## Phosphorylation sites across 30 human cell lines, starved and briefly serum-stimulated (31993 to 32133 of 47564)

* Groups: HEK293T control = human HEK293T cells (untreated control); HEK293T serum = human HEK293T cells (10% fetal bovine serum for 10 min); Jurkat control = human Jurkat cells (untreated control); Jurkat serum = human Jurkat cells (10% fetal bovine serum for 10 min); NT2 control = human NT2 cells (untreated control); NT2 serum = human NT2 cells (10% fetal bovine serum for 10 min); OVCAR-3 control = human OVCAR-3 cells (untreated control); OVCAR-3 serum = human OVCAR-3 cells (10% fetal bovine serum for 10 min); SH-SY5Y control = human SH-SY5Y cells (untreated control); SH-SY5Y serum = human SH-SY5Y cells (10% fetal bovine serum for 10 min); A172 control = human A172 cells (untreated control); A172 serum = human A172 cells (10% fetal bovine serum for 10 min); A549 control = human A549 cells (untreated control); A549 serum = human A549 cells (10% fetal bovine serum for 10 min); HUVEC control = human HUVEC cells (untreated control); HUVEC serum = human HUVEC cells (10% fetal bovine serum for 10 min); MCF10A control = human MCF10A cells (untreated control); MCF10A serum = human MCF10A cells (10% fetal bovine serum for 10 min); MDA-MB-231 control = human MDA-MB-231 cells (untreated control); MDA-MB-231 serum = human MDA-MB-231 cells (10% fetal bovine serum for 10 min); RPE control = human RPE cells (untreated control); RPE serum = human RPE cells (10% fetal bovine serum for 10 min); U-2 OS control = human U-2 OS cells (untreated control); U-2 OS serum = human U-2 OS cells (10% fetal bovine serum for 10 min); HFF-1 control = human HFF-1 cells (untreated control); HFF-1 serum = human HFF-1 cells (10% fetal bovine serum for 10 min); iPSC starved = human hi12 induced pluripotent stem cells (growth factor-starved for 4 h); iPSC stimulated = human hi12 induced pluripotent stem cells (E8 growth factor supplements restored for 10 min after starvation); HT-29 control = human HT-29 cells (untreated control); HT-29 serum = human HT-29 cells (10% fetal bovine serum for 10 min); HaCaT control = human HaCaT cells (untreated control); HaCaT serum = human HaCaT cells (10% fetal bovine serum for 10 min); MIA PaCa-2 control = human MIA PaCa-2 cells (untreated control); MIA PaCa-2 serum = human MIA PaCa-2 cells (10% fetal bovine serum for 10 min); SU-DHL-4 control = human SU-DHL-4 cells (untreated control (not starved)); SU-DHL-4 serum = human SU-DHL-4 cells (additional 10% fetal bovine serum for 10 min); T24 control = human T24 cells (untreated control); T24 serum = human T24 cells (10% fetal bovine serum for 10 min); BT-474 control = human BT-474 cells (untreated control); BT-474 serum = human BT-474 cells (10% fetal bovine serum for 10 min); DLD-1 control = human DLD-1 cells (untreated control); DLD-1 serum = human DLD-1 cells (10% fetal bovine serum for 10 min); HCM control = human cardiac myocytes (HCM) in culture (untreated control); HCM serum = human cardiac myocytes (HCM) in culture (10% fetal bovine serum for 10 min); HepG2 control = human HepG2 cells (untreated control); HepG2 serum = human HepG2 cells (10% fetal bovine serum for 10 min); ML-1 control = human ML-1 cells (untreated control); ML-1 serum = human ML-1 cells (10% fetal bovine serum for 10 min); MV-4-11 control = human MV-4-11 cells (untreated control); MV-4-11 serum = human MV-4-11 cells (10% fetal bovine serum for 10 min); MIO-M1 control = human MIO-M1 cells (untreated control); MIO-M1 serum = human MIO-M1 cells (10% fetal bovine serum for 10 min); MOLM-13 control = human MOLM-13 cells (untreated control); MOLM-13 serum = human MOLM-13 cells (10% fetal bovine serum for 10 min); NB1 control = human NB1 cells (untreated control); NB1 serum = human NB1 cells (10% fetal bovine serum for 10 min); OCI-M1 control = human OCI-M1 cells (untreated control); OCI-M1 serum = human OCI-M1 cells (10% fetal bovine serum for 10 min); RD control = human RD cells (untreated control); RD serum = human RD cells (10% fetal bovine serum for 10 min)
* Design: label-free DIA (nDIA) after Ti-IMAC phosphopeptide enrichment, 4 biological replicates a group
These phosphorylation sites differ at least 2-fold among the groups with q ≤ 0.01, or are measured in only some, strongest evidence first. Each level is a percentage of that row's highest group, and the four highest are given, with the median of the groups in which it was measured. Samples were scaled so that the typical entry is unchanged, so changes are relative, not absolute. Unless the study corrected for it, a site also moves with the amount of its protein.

MCTP1 S455 (Multiple C2 and transmembrane domain-containing protein 1) [Q6DN14]: HUVEC control (100), HUVEC serum (87), RD serum (2), RD control (<1); CCR1 S341 (C-C chemokine receptor type 1) [P32246]: HCM control (100), MOLM-13 control (27), HCM serum (4), MOLM-13 serum (<1); CAMKV T435 (CaM kinase-like vesicle-associated protein) [Q8NCB2]: NT2 control (100), NB1 control (94), NB1 serum (83), NT2 serum (77), median of 10 (41); LRRFIP1 S471 (Leucine-rich repeat flightless-interacting protein 1) [Q32MZ4]: SU-DHL-4 serum (100), SU-DHL-4 control (87), MCF10A serum (43), MCF10A control (39), median of 10 (27); DLGAP5 S202 (Disks large-associated protein 5) [Q15398]: OVCAR-3 control (100), OVCAR-3 serum (71), iPSC stimulated (26), T24 control (22), median of 8 (16); SPTBN1 T346 (Spectrin beta chain, non-erythrocytic 1) [Q01082]: HCM control (100), HCM serum (43), HUVEC control (22), RD control (12), median of 10 (6); GBF1 S600 (Golgi-specific brefeldin A-resistance guanine nucleotide exchange factor 1) [Q92538]: ML-1 serum (100), ML-1 control (84), OVCAR-3 control (78), RD control (59), median of 24 (25); CLCN5 S58 (H(+)/Cl(-) exchange transporter 5) [P51795]: RD serum (100), RD control (82), HCM control (15), NT2 control (15), median of 14 (7); PCDH12 S1062 (Protocadherin-12) [Q9NPG4]: HUVEC serum (100), HUVEC control (94), RD serum (2), RD control (2); SCML2 S570 (Sex comb on midleg-like protein 2) [Q9UQR0]: SU-DHL-4 serum (100), MV-4-11 control (67), SH-SY5Y serum (52), NT2 serum (47), median of 24 (17); TOMM22 S128 (Mitochondrial import receptor subunit TOM22 homolog) [Q9NS69]: NB1 control (100), HepG2 serum (92), NB1 serum (68), MCF10A serum (31), median of 26 (19); NEDD1 T401 (Protein NEDD1) [Q8NHV4]: HT-29 control (100), HaCaT serum (47), HaCaT control (34), HT-29 serum (28), median of 12 (8); COX4I1 S158 (Cytochrome c oxidase subunit 4 isoform 1, mitochondrial) [P13073]: Jurkat control (100), Jurkat serum (74), iPSC stimulated (61), iPSC starved (27), median of 10 (19); NFRKB S494 (Nuclear factor related to kappa-B-binding protein) [Q6P4R8]: SU-DHL-4 serum (100), Jurkat control (98), SU-DHL-4 control (75), T24 serum (56), median of 14 (21); LIAT1 S123 (Protein LIAT1) [Q6ZQX7]: MV-4-11 serum (100), MV-4-11 control (91), HCM control (26), MIO-M1 control (24), median of 16 (12); TMF1 S542 (TATA element modulatory factor) [P82094]: A172 control (100), OCI-M1 serum (90), OCI-M1 control (83), HEK293T control (65), median of 12 (30); CHAMP1 S344 (Chromosome alignment-maintaining phosphoprotein 1) [Q96JM3]: NB1 serum (100), NT2 control (99), SH-SY5Y serum (99), SH-SY5Y control (98), median of 60 (53); RUNDC3A S369 (RUN domain-containing protein 3A) [Q59EK9]: NB1 control (100), NB1 serum (57), SH-SY5Y control (18), SH-SY5Y serum (2); CRABP1 S13 (Cellular retinoic acid-binding protein 1) [P29762]: NB1 serum (100), NB1 control (80), iPSC starved (37), iPSC stimulated (34), median of 6 (34); TMF1 S142 (TATA element modulatory factor) [P82094]: A172 control (100), A172 serum (77), HUVEC control (30), NB1 control (30), median of 26 (11); NXF1 S234 (Nuclear RNA export factor 1) [Q9UBU9]: OCI-M1 control (100), OCI-M1 serum (97), SU-DHL-4 control (51), MOLM-13 serum (42), median of 10 (30).
KMT2E Y1478 (Inactive histone-lysine N-methyltransferase 2E) [Q8IZD2]: SU-DHL-4 control (100), SU-DHL-4 serum (82), HT-29 serum (59), HT-29 control (46), median of 8 (34); MAGI1 S761 (Membrane-associated guanylate kinase, WW and PDZ domain-containing protein 1) [Q96QZ7]: NT2 control (100), NT2 serum (<1); PLPPR3 S428 (Phospholipid phosphatase-related protein type 3) [Q6T4P5]: MOLM-13 serum (100), SH-SY5Y control (91), MOLM-13 control (88), SH-SY5Y serum (85), median of 14 (54); PTP4A1 T29 (Protein tyrosine phosphatase type IVA 1) [Q93096]: HCM serum (100), HCM control (79), ML-1 serum (30), ML-1 control (19), median of 14 (8); HMCES S154 (Abasic site processing protein HMCES) [Q96FZ2]: SU-DHL-4 serum (100), SU-DHL-4 control (96), OCI-M1 control (3), OCI-M1 serum (3); ENGASE S49 (Cytosolic endo-beta-N-acetylglucosaminidase) [Q8NFI3]: RD serum (100), RD control (62), T24 serum (13), T24 control (<1); LMO7 T921 (LIM domain only protein 7) [Q8WWI1]: A172 serum (100), RD serum (56), RD control (51), SH-SY5Y serum (34), median of 8 (9); CKAP4 S86 (Cytoskeleton-associated protein 4) [Q07065]: HUVEC control (100), HUVEC serum (48), HCM control (19), RPE control (18), median of 12 (5); KIF2C T116 (Kinesin-like protein KIF2C) [Q99661]: NT2 control (100), MIO-M1 control (77), HEK293T control (49), NT2 serum (44), median of 18 (15); BLTP1 S2363 (Bridge-like lipid transfer protein family member 1) [Q2LD37]: ML-1 serum (100), ML-1 control (69), HUVEC control (58), HFF-1 serum (53), median of 10 (10); SH3PXD2B S811 (SH3 and PX domain-containing protein 2B) [A1X283]: HUVEC serum (100), HCM control (57), HUVEC control (54), HCM serum (51), median of 30 (15); RAPGEF2 Y1406 (Rap guanine nucleotide exchange factor 2) [Q9Y4G8]: HFF-1 serum (100), HUVEC serum (71), NB1 control (14), HUVEC control (11), median of 14 (6); PRKACB T196 (cAMP-dependent protein kinase catalytic subunit beta) [P22694]: DLD-1 control (100), RD control (91), DLD-1 serum (78), RD serum (77), median of 10 (60); FARP2 T34 (FERM, ARHGEF and pleckstrin domain-containing protein 2) [O94887]: BT-474 serum (100), MCF10A serum (100), HCM control (97), HCM serum (94), median of 12 (38); H2AC4 T102 (Histone H2A type 1-B/E) [P04908]: MV-4-11 serum (100), MV-4-11 control (73), SU-DHL-4 control (50), SU-DHL-4 serum (32), median of 10 (14); KIAA1614 S1115 (Uncharacterized protein KIAA1614) [Q5VZ46]: HCM serum (100), HCM control (<1); HAPSTR1 S212 (HUWE1-associated protein modifying stress responses 1) [Q14CZ0]: NT2 control (100), NT2 serum (89), iPSC starved (69), iPSC stimulated (65), median of 60 (18); NHSL2 Y895 (NHS-like protein 2) [Q5HYW2]: HCM serum (100), ML-1 serum (79), NB1 serum (46), HCM control (31), median of 12 (22); MARK2 T507 (Serine/threonine-protein kinase MARK2) [Q7KZI7]: BT-474 serum (100), BT-474 control (82), SH-SY5Y control (48), MIO-M1 control (39), median of 14 (13); MACF1 T7383 (Microtubule-actin cross-linking factor 1, isoforms 1/2/3/4/5) [Q9UPN3]: T24 serum (100), T24 control (98), HaCaT control (46), MIA PaCa-2 control (39), median of 16 (29); MEF2A T489 (Myocyte-specific enhancer factor 2A) [Q02078]: RPE serum (100), RPE control (73), HUVEC serum (66), SU-DHL-4 serum (65), median of 24 (15).
EVA1A T145 (Protein eva-1 homolog A) [Q9H8M9]: HepG2 serum (100), ML-1 serum (66), HepG2 control (65), ML-1 control (41), median of 6 (41); IRS4 S1231 (Insulin receptor substrate 4) [O14654]: HEK293T serum (100), HEK293T control (52), iPSC stimulated (2), iPSC starved (1); RB1 S646 (Retinoblastoma-associated protein) [P06400]: SU-DHL-4 control (100), MOLM-13 control (93), MOLM-13 serum (76), SU-DHL-4 serum (54), median of 8 (34); CCDC8 T87 (Coiled-coil domain-containing protein 8) [Q9H0W5]: HEK293T control (100), HEK293T serum (58), RD control (39), iPSC stimulated (25), median of 10 (18); EYA3 S256 (Protein phosphatase EYA3) [Q99504]: SU-DHL-4 control (100), DLD-1 serum (24), RD serum (17), SU-DHL-4 serum (15), median of 6 (15); CBL S804 (E3 ubiquitin-protein ligase CBL) [P22681]: HUVEC serum (100), NT2 serum (89), iPSC starved (53), HaCaT control (46), median of 10 (37); KPNA4 S72 (Importin subunit alpha-3) [O00629]: HaCaT serum (100), HaCaT control (95), OVCAR-3 control (54), T24 control (54), median of 60 (33); ATP2B1 S1203 (Plasma membrane calcium-transporting ATPase 1) [P20020]: A549 serum (100), A549 control (29), RD serum (16), RD control (14), median of 6 (14); PDCD7 T153 (Programmed cell death protein 7) [Q8N8D1]: SH-SY5Y serum (100), SH-SY5Y control (96), Jurkat serum (89), Jurkat control (49), median of 8 (15); AZI2 S301 (5-azacytidine-induced protein 2) [Q9H6S1]: U-2 OS serum (100), U-2 OS control (<1); YEATS2 S118 (YEATS domain-containing protein 2) [Q9ULM3]: NT2 control (100), HEK293T serum (82), Jurkat control (81), NT2 serum (80), median of 24 (45); PCDH11X S932 (Protocadherin-11 X-linked) [Q9BZA7]: NT2 serum (100), NT2 control (90), BT-474 control (58), BT-474 serum (53), median of 10 (31); TUBGCP3 S469 (Gamma-tubulin complex component 3) [Q96CW5]: SU-DHL-4 control (100), SU-DHL-4 serum (96), MCF10A control (84), HUVEC control (66), median of 36 (21); FOXM1 S35 (Forkhead box protein M1) [Q08050]: U-2 OS control (100), U-2 OS serum (86), BT-474 serum (79), BT-474 control (79), median of 36 (43); ZC3H15 S371 (Zinc finger CCCH domain-containing protein 15) [Q8WU90]: U-2 OS serum (100), HEK293T serum (87), OCI-M1 control (76), MV-4-11 serum (70), median of 28 (34); USP6 S759 (Ubiquitin carboxyl-terminal hydrolase 6) [P35125]: HUVEC serum (100), MCF10A control (41), MCF10A serum (37), MDA-MB-231 serum (29), median of 14 (15); MAST1 S1184 (Microtubule-associated serine/threonine-protein kinase 1) [Q9Y2H9]: NB1 control (100), NB1 serum (47), SH-SY5Y serum (6), SH-SY5Y control (4); PNN S458 (Pinin) [Q9H307]: Jurkat control (100), T24 control (88), MIA PaCa-2 control (85), MIA PaCa-2 serum (81), median of 18 (16); SMARCAL1 S2 (SWI/SNF-related matrix-associated actin-dependent regulator of chromatin subfamily A-like protein 1) [Q9NZC9]: MCF10A control (100), HEK293T control (14), MCF10A serum (<1), HEK293T serum (<1); EIF4E2 S74 (Eukaryotic translation initiation factor 4E type 2) [O60573]: iPSC starved (100), HUVEC serum (97), MIO-M1 serum (43), RD serum (39), median of 8 (29); BCLAF1 T431 (Bcl-2-associated transcription factor 1) [Q9NYF8]: HepG2 serum (100), HepG2 control (87), HCM serum (70), MCF10A serum (55), median of 52 (27).
PALLD S192 (Palladin) [Q8WX93]: RD serum (100), RD control (90), U-2 OS control (47), U-2 OS serum (43), median of 6 (43); TBC1D10B S141 (TBC1 domain family member 10B) [Q4KMP7]: A172 serum (100), U-2 OS control (75), U-2 OS serum (54), NT2 control (41), median of 18 (18); PML T28 (Protein PML) [P29590]: T24 serum (100), T24 control (74), SH-SY5Y serum (48), SH-SY5Y control (<1); RFWD3 S337 (E3 ubiquitin-protein ligase RFWD3) [Q6PCD5]: OCI-M1 control (100), OCI-M1 serum (88), NT2 control (57), T24 control (47), median of 18 (18); GDI2 Y203 (Rab GDP dissociation inhibitor beta) [P50395]: SU-DHL-4 serum (100), MV-4-11 serum (87), MV-4-11 control (56), MOLM-13 control (55), median of 12 (43); ATP13A1 S540 (Endoplasmic reticulum transmembrane helix translocase) [Q9HD20]: MV-4-11 serum (100), MV-4-11 control (98), OCI-M1 control (55), OCI-M1 serum (50), median of 8 (24); ANK2 T828 (Ankyrin-2) [Q01484]: NB1 serum (100), NB1 control (54), RPE serum (8), RPE control (2); SRRT S550 (Serrate RNA effector molecule homolog) [Q9BXP5]: OCI-M1 control (100), OCI-M1 serum (66), SU-DHL-4 control (2), NT2 control (2), median of 6 (2); DDX17 S64 (Probable ATP-dependent RNA helicase DDX17) [Q92841]: RPE serum (100), HFF-1 serum (87), HCM serum (76), NB1 serum (65), median of 58 (21); CPAP S540 (Centrosomal P4.1-associated protein) [Q9HC77]: SU-DHL-4 serum (100), NT2 control (95), SH-SY5Y control (91), Jurkat control (74), median of 16 (25); TOM1L2 Y192 (TOM1-like protein 2) [Q6ZVM7]: HaCaT serum (100), HaCaT control (59), MCF10A serum (10), DLD-1 serum (7), median of 6 (7); ATRX S1237 (Transcriptional regulator ATRX) [P46100]: T24 serum (100), HUVEC serum (72), T24 control (29), HUVEC control (2); ELL T180 (RNA polymerase II elongation factor ELL) [P55199]: NT2 control (100), NT2 serum (75), OCI-M1 control (74), OCI-M1 serum (62), median of 14 (51); BRSK2 S467 (Serine/threonine-protein kinase BRSK2) [Q8IWQ3]: iPSC stimulated (100), A172 serum (85), A172 control (72), iPSC starved (2); EZH1 S416 (Histone-lysine N-methyltransferase EZH1) [Q92800]: U-2 OS control (100), U-2 OS serum (91), OCI-M1 control (87), OCI-M1 serum (76), median of 20 (9); RBM20 S660 (RNA-binding protein 20) [Q5T481]: NB1 control (100), NB1 serum (98), SH-SY5Y control (44), SH-SY5Y serum (43), median of 14 (27); DHX16 S103 (Pre-mRNA-splicing factor ATP-dependent RNA helicase DHX16) [O60231]: Jurkat control (100), Jurkat serum (44), MOLM-13 control (4), MOLM-13 serum (2), median of 8 (2); ALG1 S242 (Chitobiosyldiphosphodolichol beta-mannosyltransferase) [Q9BT22]: MIO-M1 serum (100), HepG2 serum (78), MIO-M1 control (75), ML-1 serum (74), median of 26 (27); CLIC4 T215 (Chloride intracellular channel protein 4) [Q9Y696]: HCM control (100), HCM serum (47), SU-DHL-4 serum (7), SU-DHL-4 control (<1); CIC T1010 (Protein capicua homolog) [Q96RK0]: ML-1 serum (100), ML-1 control (84), MCF10A serum (36), NT2 serum (20), median of 8 (12); BRCA1 S1271 (Breast cancer type 1 susceptibility protein) [P38398]: SH-SY5Y serum (100), U-2 OS serum (43), U-2 OS control (37), HEK293T serum (28), median of 12 (17).
INAFM1 S13 (Putative transmembrane protein INAFM1) [C9JVW0]: ML-1 serum (100), ML-1 control (95), NB1 control (19), NB1 serum (18), median of 6 (18); HNRNPA1 S6 (Heterogeneous nuclear ribonucleoprotein A1) [P09651]: SH-SY5Y control (100), HT-29 control (95), NT2 control (92), HT-29 serum (92), median of 60 (55); SLC4A7 S407 (Sodium bicarbonate cotransporter 3) [Q9Y6M7]: OVCAR-3 control (100), OVCAR-3 serum (37), SU-DHL-4 control (31), SU-DHL-4 serum (25), median of 12 (6); MED4 S32 (Mediator of RNA polymerase II transcription subunit 4) [Q9NPJ6]: MCF10A serum (100), MCF10A control (54), HepG2 control (40), MOLM-13 serum (34), median of 24 (16); PEAK1 S643 (Inactive tyrosine-protein kinase PEAK1) [Q9H792]: HFF-1 control (100), MIO-M1 control (27), HCM control (27), ML-1 control (26), median of 10 (6); MYOD1 S278 (Myoblast determination protein 1) [P15172]: RD serum (100), RD control (99), HEK293T serum (2), HEK293T control (2); HYOU1 S64 (Hypoxia up-regulated protein 1) [Q9Y4L1]: OCI-M1 control (100), OCI-M1 serum (60), ML-1 serum (47), ML-1 control (39), median of 6 (39); ASNSD1 S396 (Asparagine synthetase domain-containing protein 1) [Q9NWL6]: HEK293T control (100), OVCAR-3 control (92), MIA PaCa-2 control (62), Jurkat control (59), median of 20 (26); DOT1L S1259 (Histone-lysine N-methyltransferase, H3 lysine-79 specific) [Q8TEK3]: MOLM-13 serum (100), MOLM-13 control (100), MV-4-11 control (69), MV-4-11 serum (56), median of 10 (13); PPP1R3F S401 (Protein phosphatase 1 regulatory subunit 3F) [Q6ZSY5]: ML-1 control (100), NB1 control (89), ML-1 serum (80), NT2 serum (78), median of 8 (53); ATAD2 S141 (ATPase family AAA domain-containing protein 2) [Q6PL18]: MOLM-13 serum (100), MOLM-13 control (74), Jurkat control (59), Jurkat serum (47), median of 14 (39); EMSY S893 (BRCA2-interacting transcriptional repressor EMSY) [Q7Z589]: BT-474 serum (100), OCI-M1 serum (87), OVCAR-3 serum (60), BT-474 control (57), median of 12 (21); HEATR5A S1996 (HEAT repeat-containing protein 5A) [Q86XA9]: HepG2 control (100), HepG2 serum (76), HUVEC serum (46), BT-474 serum (45), median of 22 (20); NCOR1 S1242 (Nuclear receptor corepressor 1) [O75376]: RPE serum (100), RPE control (86), A549 serum (3), A549 control (<1); CCT4 S36 (T-complex protein 1 subunit delta) [P50991]: SH-SY5Y control (100), HEK293T serum (56), HEK293T control (55), SH-SY5Y serum (<1); AKAP11 S919 (A-kinase anchor protein 11) [Q9UKA4]: MCF10A control (100), MCF10A serum (<1); YWHAZ S64 (14-3-3 protein zeta/delta) [P63104]: HT-29 serum (100), HT-29 control (75), SU-DHL-4 serum (53), HFF-1 control (39), median of 20 (11); CABLES2 S269 (CDK5 and ABL1 enzyme substrate 2) [Q9BTV7]: ML-1 serum (100), SH-SY5Y control (43), OVCAR-3 serum (41), MIO-M1 serum (39), median of 14 (23); NOLC1 S622 (Nucleolar and coiled-body phosphoprotein 1) [Q14978]: HaCaT control (100), HEK293T control (85), OVCAR-3 control (65), Jurkat control (65), median of 30 (27); RPA1 T180 (Replication protein A 70 kDa DNA-binding subunit) [P27694]: RD control (100), RD serum (92), HEK293T control (34), BT-474 control (6), median of 8 (6); IARS2 S176 (Isoleucine--tRNA ligase, mitochondrial) [Q9NSE4]: MCF10A serum (100), MCF10A control (63), RD control (20), RD serum (<1).
RAPGEF6 S3 (Rap guanine nucleotide exchange factor 6) [Q8TEU7]: MOLM-13 serum (100), MOLM-13 control (91), OCI-M1 serum (73), OCI-M1 control (73), median of 14 (51); ZNF775 S71 (Zinc finger protein 775) [Q96BV0]: NT2 control (100), SU-DHL-4 control (49), SU-DHL-4 serum (46), SH-SY5Y control (34), median of 16 (10); MAP7D2 S650 (MAP7 domain-containing protein 2) [Q96T17]: NB1 control (100), NB1 serum (99), HepG2 control (53), HepG2 serum (45), median of 14 (14); PDIA3 T102 (Protein disulfide-isomerase A3) [P30101]: MOLM-13 serum (100), MOLM-13 control (84), MIO-M1 serum (59), MIO-M1 control (35), median of 6 (35); NHS T897 (Actin remodeling regulator NHS) [Q6T4R5]: DLD-1 serum (100), DLD-1 control (88), HaCaT control (28), MDA-MB-231 control (25), median of 12 (10); LMNB2 S405 (Lamin-B2) [Q03252]: T24 control (100), HaCaT control (92), HaCaT serum (90), A172 control (83), median of 60 (52); CNPY2 S65 (Protein canopy homolog 2) [Q9Y2B0]: HCM control (100), MOLM-13 serum (85), HCM serum (77), ML-1 serum (77), median of 14 (31); BCL2L13 S410 (Bcl-2-like protein 13) [Q9BXK5]: ML-1 control (100), ML-1 serum (39), iPSC stimulated (38), T24 control (32), median of 24 (13); INTS12 S128 (Integrator complex subunit 12) [Q96CB8]: SU-DHL-4 control (100), SU-DHL-4 serum (88), SH-SY5Y control (79), SH-SY5Y serum (78), median of 60 (51); VPS13C S3516 (Intermembrane lipid transfer protein VPS13C) [Q709C8]: HCM control (100), T24 control (45), MIO-M1 control (23), T24 serum (23), median of 8 (21); CHD1 S471 (Chromodomain-helicase-DNA-binding protein 1) [O14646]: MOLM-13 control (100), Jurkat control (84), MOLM-13 serum (65), OCI-M1 control (52), median of 22 (13); PMS2 T573 (Mismatch repair endonuclease PMS2) [P54278]: MIO-M1 control (100), BT-474 control (94), DLD-1 serum (85), DLD-1 control (84), median of 44 (43); SRRM2 S2398 (Serine/arginine repetitive matrix protein 2) [Q9UQ35]: MCF10A control (100), HepG2 serum (91), MIA PaCa-2 serum (90), HepG2 control (88), median of 60 (59); REPS1 T478 (RalBP1-associated Eps domain-containing protein 1) [Q96D71]: SH-SY5Y serum (100), MDA-MB-231 control (75), A172 control (44), SH-SY5Y control (36), median of 10 (27); BEGAIN S196 (Brain-enriched guanylate kinase-associated protein) [Q9BUH8]: MIA PaCa-2 control (100), MIA PaCa-2 serum (93), NT2 control (69), HEK293T control (56), median of 18 (13); KCNQ2 S810 (Potassium voltage-gated channel subfamily KQT member 2) [O43526]: NB1 control (100), NT2 serum (38), NB1 serum (36), NT2 control (2); DENND2A T228 (DENN domain-containing protein 2A) [Q9ULE3]: RPE serum (100), RPE control (73), OVCAR-3 serum (39), OVCAR-3 control (23), median of 12 (13); SDK2 S2125 (Protein sidekick-2) [Q58EX2]: HEK293T serum (100), HEK293T control (65), U-2 OS control (58), U-2 OS serum (49), median of 10 (14); NUP153 S209 (Nuclear pore complex protein Nup153) [P49790]: A549 control (100), OCI-M1 serum (97), OCI-M1 control (92), A549 serum (90), median of 60 (59); AHNAK S232 (Neuroblast differentiation-associated protein AHNAK) [Q09666]: MDA-MB-231 control (100), MDA-MB-231 serum (76), HaCaT serum (60), HT-29 control (60), median of 20 (37); CNNM3 T459 (Metal transporter CNNM3) [Q8NE01]: U-2 OS control (100), U-2 OS serum (99), A172 serum (98), MCF10A serum (73), median of 22 (19).
TLN2 S428 (Talin-2) [Q9Y4G6]: NT2 serum (100), SH-SY5Y serum (95), NB1 control (77), MDA-MB-231 serum (72), median of 20 (24); GLI3 S865 (Transcriptional activator GLI3) [P10071]: MIO-M1 serum (100), OVCAR-3 control (13), OVCAR-3 serum (9), U-2 OS serum (7), median of 14 (5); AHNAK S412 (Neuroblast differentiation-associated protein AHNAK) [Q09666]: HCM control (100), HaCaT serum (60), MCF10A serum (38), HCM serum (31), median of 6 (31); EPS8L3 S518 (Epidermal growth factor receptor kinase substrate 8-like protein 3) [Q8TE67]: HT-29 serum (100), HT-29 control (81), HepG2 serum (67), HepG2 control (65), median of 8 (49); RIF1 S1608 (Telomere-associated protein RIF1) [Q5UIP0]: HaCaT serum (100), NT2 control (88), Jurkat control (78), MIA PaCa-2 serum (76), median of 18 (45); CSNK1E T407 (Casein kinase I isoform epsilon) [P49674]: HEK293T control (100), iPSC starved (81), HEK293T serum (62), HCM control (56), median of 14 (42); YAP1 S276 (Transcriptional coactivator YAP1) [P46937]: T24 control (100), T24 serum (64), HaCaT control (61), HaCaT serum (59), median of 18 (31); POLI T499 (DNA polymerase iota) [Q9UNA4]: OCI-M1 serum (100), OCI-M1 control (93), HCM serum (61), MV-4-11 control (32), median of 10 (24); SEC16A S2081 (Protein transport protein Sec16A) [O15027]: Jurkat control (100), A172 control (90), A172 serum (73), Jurkat serum (50), median of 18 (14); RNF139 S531 (E3 ubiquitin-protein ligase RNF139) [Q8WU17]: OCI-M1 control (100), NB1 control (93), NB1 serum (70), OCI-M1 serum (28), median of 6 (28); GAREM1 S565 (GRB2-associated and regulator of MAPK protein 1) [Q9H706]: SH-SY5Y control (100), HT-29 control (37), HT-29 serum (36), ML-1 serum (17), median of 10 (13); NES S476 (Nestin) [P48681]: RD serum (100), A172 serum (70), RD control (65), HUVEC serum (63), median of 16 (16); WBP4 S220 (WW domain-binding protein 4) [O75554]: MOLM-13 control (100), Jurkat serum (89), Jurkat control (87), MOLM-13 serum (76), median of 22 (38); RHBDF1 T302 (Inactive rhomboid protein 1) [Q96CC6]: HUVEC serum (100), HCM serum (74), HFF-1 serum (52), HCM control (47), median of 12 (24); HECTD4 S1493 (Probable E3 ubiquitin-protein ligase HECTD4) [Q9Y4D8]: NB1 control (100), NB1 serum (89), HepG2 serum (21), HepG2 control (11), median of 6 (11).